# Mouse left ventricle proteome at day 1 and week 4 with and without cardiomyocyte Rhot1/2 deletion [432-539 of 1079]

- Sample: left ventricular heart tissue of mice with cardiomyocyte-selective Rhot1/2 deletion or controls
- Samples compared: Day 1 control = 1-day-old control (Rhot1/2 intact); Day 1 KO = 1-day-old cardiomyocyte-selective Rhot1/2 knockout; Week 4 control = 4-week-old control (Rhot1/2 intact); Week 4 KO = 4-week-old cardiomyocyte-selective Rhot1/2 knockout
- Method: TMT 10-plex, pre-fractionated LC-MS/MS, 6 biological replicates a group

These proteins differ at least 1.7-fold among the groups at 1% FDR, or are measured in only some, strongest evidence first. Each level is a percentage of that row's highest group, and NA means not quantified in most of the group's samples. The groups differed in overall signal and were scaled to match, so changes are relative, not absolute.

- Gja1 (Gap junction alpha-1 protein) | Day 1 control = 34, Day 1 KO = 42, Week 4 control = 100, Week 4 KO = 69
- Tcerg1 (Transcription elongation regulator 1) | Day 1 control = 100, Day 1 KO = 98, Week 4 control = 36, Week 4 KO = 37
- Coq6 (Ubiquinone biosynthesis monooxygenase COQ6, mitochondrial) | Day 1 control = 39, Day 1 KO = 35, Week 4 control = 100, Week 4 KO = 91
- Vapb (Vesicle-associated membrane protein-associated protein B) | Day 1 control = 42, Day 1 KO = 43, Week 4 control = 98, Week 4 KO = 100
- Dnajc11 (DnaJ homolog subfamily C member 11) | Day 1 control = 40, Day 1 KO = 44, Week 4 control = 86, Week 4 KO = 100
- Jph2 (Junctophilin-2) | Day 1 control = 42, Day 1 KO = 42, Week 4 control = 100, Week 4 KO = 82
- Actl6b/Actl6a (Actin-like protein 6B) | Day 1 control = 100, Day 1 KO = 93, Week 4 control = 44, Week 4 KO = 43
- Nudt5 (ADP-sugar pyrophosphatase) | Day 1 control = 96, Day 1 KO = 100, Week 4 control = 41, Week 4 KO = 48
- Snu13 (NHP2-like protein 1) | Day 1 control = 100, Day 1 KO = 94, Week 4 control = 38, Week 4 KO = 44
- Phb2 (Prohibitin-2) | Day 1 control = 47, Day 1 KO = 46, Week 4 control = 90, Week 4 KO = 100
- Pcp4l1 (Purkinje cell protein 4-like protein 1) | Day 1 control = 51, Day 1 KO = 42, Week 4 control = 100, Week 4 KO = 89
- Ssbp1 (Single-stranded DNA-binding protein, mitochondrial) | Day 1 control = 41, Day 1 KO = 40, Week 4 control = 80, Week 4 KO = 100
- Hnrnpl (Heterogeneous nuclear ribonucleoprotein L) | Day 1 control = 100, Day 1 KO = 98, Week 4 control = 45, Week 4 KO = 43
- Ssb (Lupus La protein homolog) | Day 1 control = 100, Day 1 KO = 99, Week 4 control = 48, Week 4 KO = 50
- Nudt13 (NAD(P)H pyrophosphatase NUDT13, mitochondrial) | Day 1 control = 29, Day 1 KO = 28, Week 4 control = 77, Week 4 KO = 100
- Dhfr (Dihydrofolate reductase) | Day 1 control = 100, Day 1 KO = 95, Week 4 control = 32, Week 4 KO = 39
- Khsrp (Far upstream element-binding protein 2) | Day 1 control = 100, Day 1 KO = 100, Week 4 control = 49, Week 4 KO = 48
- Cd36 (Platelet glycoprotein 4) | Day 1 control = 38, Day 1 KO = 39, Week 4 control = 100, Week 4 KO = 88
- Afg3l2 (Mitochondrial inner membrane m-AAA protease component AFG3L2) | Day 1 control = 43, Day 1 KO = 46, Week 4 control = 82, Week 4 KO = 100
- Mpi (Mannose-6-phosphate isomerase) | Day 1 control = 41, Day 1 KO = 42, Week 4 control = 100, Week 4 KO = 88
- Mavs (Mitochondrial antiviral-signaling protein) | Day 1 control = 43, Day 1 KO = 43, Week 4 control = 96, Week 4 KO = 100
- Cisd3 (CDGSH iron-sulfur domain-containing protein 3, mitochondrial) | Day 1 control = 39, Day 1 KO = 40, Week 4 control = 100, Week 4 KO = 100
- Sirt3 (NAD-dependent protein deacetylase sirtuin-3) | Day 1 control = 44, Day 1 KO = 47, Week 4 control = 94, Week 4 KO = 100
- Hagh (Hydroxyacylglutathione hydrolase, mitochondrial) | Day 1 control = 39, Day 1 KO = 39, Week 4 control = 93, Week 4 KO = 100
- Hmgn3 (High mobility group nucleosome-binding domain-containing protein 3) | Day 1 control = 100, Day 1 KO = 90, Week 4 control = 39, Week 4 KO = 41
- Opa1 (Dynamin-like GTPase OPA1, mitochondrial) | Day 1 control = 47, Day 1 KO = 49, Week 4 control = 97, Week 4 KO = 100
- Ptbp2 (Polypyrimidine tract-binding protein 2) | Day 1 control = 100, Day 1 KO = 96, Week 4 control = 44, Week 4 KO = 41
- Pygl (Glycogen phosphorylase, liver form) | Day 1 control = 100, Day 1 KO = 91, Week 4 control = 36, Week 4 KO = 35
- Acad9 (Complex I assembly factor ACAD9, mitochondrial) | Day 1 control = 47, Day 1 KO = 48, Week 4 control = 90, Week 4 KO = 100
- Ncl (Nucleolin) | Day 1 control = 96, Day 1 KO = 100, Week 4 control = 43, Week 4 KO = 42
- Csrp1 (Cysteine and glycine-rich protein 1) | Day 1 control = 100, Day 1 KO = 98, Week 4 control = 42, Week 4 KO = 43
- Atrx (Transcriptional regulator ATRX) | Day 1 control = 100, Day 1 KO = 88, Week 4 control = 32, Week 4 KO = 36
- Fn1 (Fibronectin) | Day 1 control = 90, Day 1 KO = 100, Week 4 control = 41, Week 4 KO = 40
- Acad8 (Isobutyryl-CoA dehydrogenase, mitochondrial) | Day 1 control = 46, Day 1 KO = 45, Week 4 control = 96, Week 4 KO = 100
- Eif1ax/Eif1a (Eukaryotic translation initiation factor 1A, X-chromosomal) | Day 1 control = 97, Day 1 KO = 100, Week 4 control = 49, Week 4 KO = 51
- Maip1 (m-AAA protease-interacting protein 1, mitochondrial) | Day 1 control = 46, Day 1 KO = 49, Week 4 control = 89, Week 4 KO = 100
- Osbp (Oxysterol-binding protein 1) | Day 1 control = 40, Day 1 KO = 40, Week 4 control = 100, Week 4 KO = 99
- Serpina1e (Alpha-1-antitrypsin 1-5) | Day 1 control = 30, Day 1 KO = 29, Week 4 control = 100, Week 4 KO = 76
- Fasn (Fatty acid synthase) | Day 1 control = 100, Day 1 KO = 94, Week 4 control = 43, Week 4 KO = 42
- Sdr39u1 (Epimerase family protein SDR39U1) | Day 1 control = 37, Day 1 KO = 36, Week 4 control = 100, Week 4 KO = 95
- Acsf3 (Malonate--CoA ligase ACSF3, mitochondrial) | Day 1 control = 46, Day 1 KO = 46, Week 4 control = 96, Week 4 KO = 100
- Rtn4 (Reticulon-4) | Day 1 control = 100, Day 1 KO = 96, Week 4 control = 46, Week 4 KO = 54
- Sccpdh (Saccharopine dehydrogenase-like oxidoreductase) | Day 1 control = 47, Day 1 KO = 48, Week 4 control = 100, Week 4 KO = 95
- Bclaf1 (Bcl-2-associated transcription factor 1) | Day 1 control = 100, Day 1 KO = 94, Week 4 control = 50, Week 4 KO = 48
- Hint3 (Adenosine 5'-monophosphoramidase HINT3) | Day 1 control = 45, Day 1 KO = 43, Week 4 control = 100, Week 4 KO = 92
- Myl3 (Myosin light chain 3) | Day 1 control = 44, Day 1 KO = 42, Week 4 control = 100, Week 4 KO = 92
- Rab3a (Ras-related protein Rab-3A) | Day 1 control = 42, Day 1 KO = 43, Week 4 control = 100, Week 4 KO = 85
- Mtres1 (Mitochondrial transcription rescue factor 1) | Day 1 control = 44, Day 1 KO = 45, Week 4 control = 86, Week 4 KO = 100
- Septin2 (Septin-2) | Day 1 control = 99, Day 1 KO = 100, Week 4 control = 47, Week 4 KO = 49
- Ehd2 (EH domain-containing protein 2) | Day 1 control = 46, Day 1 KO = 47, Week 4 control = 100, Week 4 KO = 91
- U2af1 (Splicing factor U2AF 35 kDa subunit) | Day 1 control = 100, Day 1 KO = 97, Week 4 control = 46, Week 4 KO = 47
- Gars1 (Glycine--tRNA ligase) | Day 1 control = 72, Day 1 KO = 100, Week 4 control = 46, Week 4 KO = 56
- Nono (Non-POU domain-containing octamer-binding protein) | Day 1 control = 100, Day 1 KO = 96, Week 4 control = 50, Week 4 KO = 47
- Snrnp70 (U1 small nuclear ribonucleoprotein 70 kDa) | Day 1 control = 100, Day 1 KO = 96, Week 4 control = 46, Week 4 KO = 46
- Fech (Ferrochelatase, mitochondrial) | Day 1 control = 45, Day 1 KO = 45, Week 4 control = 92, Week 4 KO = 100
- Atp2a2 (Sarcoplasmic/endoplasmic reticulum calcium ATPase 2) | Day 1 control = 44, Day 1 KO = 50, Week 4 control = 100, Week 4 KO = 100
- Prmt1 (Protein arginine N-methyltransferase 1) | Day 1 control = 100, Day 1 KO = 100, Week 4 control = 48, Week 4 KO = 47
- Dtna (Dystrobrevin alpha) | Day 1 control = 38, Day 1 KO = 36, Week 4 control = 100, Week 4 KO = 84
- Tuba1c (Tubulin alpha-1C chain) | Day 1 control = 100, Day 1 KO = 96, Week 4 control = 30, Week 4 KO = 38
- Fus (RNA-binding protein FUS) | Day 1 control = 98, Day 1 KO = 100, Week 4 control = 44, Week 4 KO = 41
- Oxnad1 (Oxidoreductase NAD-binding domain-containing protein 1) | Day 1 control = 46, Day 1 KO = 49, Week 4 control = 100, Week 4 KO = 94
- Me1 (NADP-dependent malic enzyme) | Day 1 control = 43, Day 1 KO = 46, Week 4 control = 100, Week 4 KO = 100
- Klc1 (Kinesin light chain 1) | Day 1 control = 100, Day 1 KO = 96, Week 4 control = 49, Week 4 KO = 53
- Rhot2 (Mitochondrial Rho GTPase 2) | Day 1 control = 94, Day 1 KO = 65, Week 4 control = 100, Week 4 KO = 29
- Smyd1 (Histone-lysine N-methyltransferase Smyd1) | Day 1 control = 49, Day 1 KO = 48, Week 4 control = 100, Week 4 KO = 93
- Psme3 (Proteasome activator complex subunit 3) | Day 1 control = 97, Day 1 KO = 100, Week 4 control = 44, Week 4 KO = 46
- Gatad2b (Transcriptional repressor p66-beta) | Day 1 control = 100, Day 1 KO = 93, Week 4 control = 41, Week 4 KO = 42
- Armc1 (Armadillo repeat-containing protein 1) | Day 1 control = 52, Day 1 KO = 39, Week 4 control = 100, Week 4 KO = 66
- Plpbp (Pyridoxal phosphate homeostasis protein) | Day 1 control = 42, Day 1 KO = 40, Week 4 control = 96, Week 4 KO = 100
- Hnrnpa2b1 (Heterogeneous nuclear ribonucleoproteins A2/B1) | Day 1 control = 100, Day 1 KO = 96, Week 4 control = 49, Week 4 KO = 48
- Ctps1 (CTP synthase 1) | Day 1 control = 96, Day 1 KO = 100, Week 4 control = 37, Week 4 KO = 45
- Ptms (Parathymosin) | Day 1 control = 100, Day 1 KO = 92, Week 4 control = 47, Week 4 KO = 45
- Cfh (Complement factor H) | Day 1 control = 38, Day 1 KO = 42, Week 4 control = 100, Week 4 KO = 84
- Eno1 (Alpha-enolase) | Day 1 control = 100, Day 1 KO = 94, Week 4 control = 41, Week 4 KO = 43
- Ddx39b (Spliceosome RNA helicase Ddx39b) | Day 1 control = 100, Day 1 KO = 100, Week 4 control = 50, Week 4 KO = 50
- Dnajc9 (DnaJ homolog subfamily C member 9) | Day 1 control = 100, Day 1 KO = 89, Week 4 control = 30, Week 4 KO = 37
- Sco1 (Protein SCO1 homolog, mitochondrial) | Day 1 control = 45, Day 1 KO = 42, Week 4 control = 100, Week 4 KO = 93
- Snw1 (SNW domain-containing protein 1) | Day 1 control = 100, Day 1 KO = 96, Week 4 control = 40, Week 4 KO = 44
- Safb (Scaffold attachment factor B1) | Day 1 control = 100, Day 1 KO = 97, Week 4 control = 49, Week 4 KO = 47
- Pdlim5 (PDZ and LIM domain protein 5) | Day 1 control = 96, Day 1 KO = 100, Week 4 control = 45, Week 4 KO = 53
- Sap18 (Histone deacetylase complex subunit SAP18) | Day 1 control = 100, Day 1 KO = 97, Week 4 control = 47, Week 4 KO = 48
- Ablim3/Ablim2 (Actin-binding LIM protein 3) | Day 1 control = 48, Day 1 KO = 45, Week 4 control = 100, Week 4 KO = 93
- Rpa1 (Replication protein A 70 kDa DNA-binding subunit) | Day 1 control = 100, Day 1 KO = 87, Week 4 control = 35, Week 4 KO = 38
- Fabp5 (Fatty acid-binding protein 5) | Day 1 control = 100, Day 1 KO = 97, Week 4 control = 39, Week 4 KO = 39
- Sdhd (Succinate dehydrogenase [ubiquinone] cytochrome b small subunit, mitochondrial) | Day 1 control = 43, Day 1 KO = 47, Week 4 control = 96, Week 4 KO = 100
- Gyg1 (Glycogenin-1) | Day 1 control = 97, Day 1 KO = 100, Week 4 control = 43, Week 4 KO = 43
- Ndufaf2 (NADH dehydrogenase [ubiquinone] 1 alpha subcomplex assembly factor 2) | Day 1 control = 48, Day 1 KO = 48, Week 4 control = 95, Week 4 KO = 100
- Ranbp1 (Ran-specific GTPase-activating protein) | Day 1 control = 96, Day 1 KO = 100, Week 4 control = 38, Week 4 KO = 39
- Micos10 (MICOS complex subunit Mic10) | Day 1 control = 33, Day 1 KO = 30, Week 4 control = 95, Week 4 KO = 100
- Ndufb2 (NADH dehydrogenase [ubiquinone] 1 beta subcomplex subunit 2, mitochondrial) | Day 1 control = 36, Day 1 KO = 37, Week 4 control = 100, Week 4 KO = 81
- S100a6 (Protein S100-A6) | Day 1 control = 41, Day 1 KO = 41, Week 4 control = 96, Week 4 KO = 100
- Rcn1 (Reticulocalbin-1) | Day 1 control = 95, Day 1 KO = 100, Week 4 control = 39, Week 4 KO = 39
- Gstz1 (Maleylacetoacetate isomerase) | Day 1 control = 50, Day 1 KO = 48, Week 4 control = 100, Week 4 KO = 88
- Tfam (Transcription factor A, mitochondrial) | Day 1 control = 50, Day 1 KO = 50, Week 4 control = 100, Week 4 KO = 97
- Supt16h (FACT complex subunit SPT16) | Day 1 control = 97, Day 1 KO = 100, Week 4 control = 34, Week 4 KO = 38
- Suox (Sulfite oxidase, mitochondrial) | Day 1 control = 42, Day 1 KO = 42, Week 4 control = 100, Week 4 KO = 97
- Aars1 (Alanine--tRNA ligase, cytoplasmic) | Day 1 control = 76, Day 1 KO = 100, Week 4 control = 50, Week 4 KO = 55
- L2hgdh (L-2-hydroxyglutarate dehydrogenase, mitochondrial) | Day 1 control = 42, Day 1 KO = 42, Week 4 control = 91, Week 4 KO = 100
- Vdac3 (Non-selective voltage-gated ion channel VDAC3) | Day 1 control = 43, Day 1 KO = 45, Week 4 control = 100, Week 4 KO = 89
- Nudcd1 (NudC domain-containing protein 1) | Day 1 control = 38, Day 1 KO = 37, Week 4 control = 100, Week 4 KO = 91
- Rpl3 (Large ribosomal subunit protein uL3) | Day 1 control = 100, Day 1 KO = 98, Week 4 control = 42, Week 4 KO = 50
- Atad1 (Outer mitochondrial transmembrane helix translocase) | Day 1 control = 48, Day 1 KO = 52, Week 4 control = 100, Week 4 KO = 96
- Gtf2e1 (General transcription factor IIE subunit 1) | Day 1 control = 100, Day 1 KO = 96, Week 4 control = 38, Week 4 KO = 38
- Obscn (Obscurin) | Day 1 control = 53, Day 1 KO = 53, Week 4 control = 100, Week 4 KO = 100
- Lrrc59 (Leucine-rich repeat-containing protein 59) | Day 1 control = 92, Day 1 KO = 100, Week 4 control = 45, Week 4 KO = 49
- Postn (Periostin) | Day 1 control = 100, Day 1 KO = 99, Week 4 control = 42, Week 4 KO = 41
- Cotl1 (Coactosin-like protein) | Day 1 control = 100, Day 1 KO = 98, Week 4 control = 45, Week 4 KO = 47
- Trim28 (Transcription intermediary factor 1-beta) | Day 1 control = 100, Day 1 KO = 98, Week 4 control = 45, Week 4 KO = 45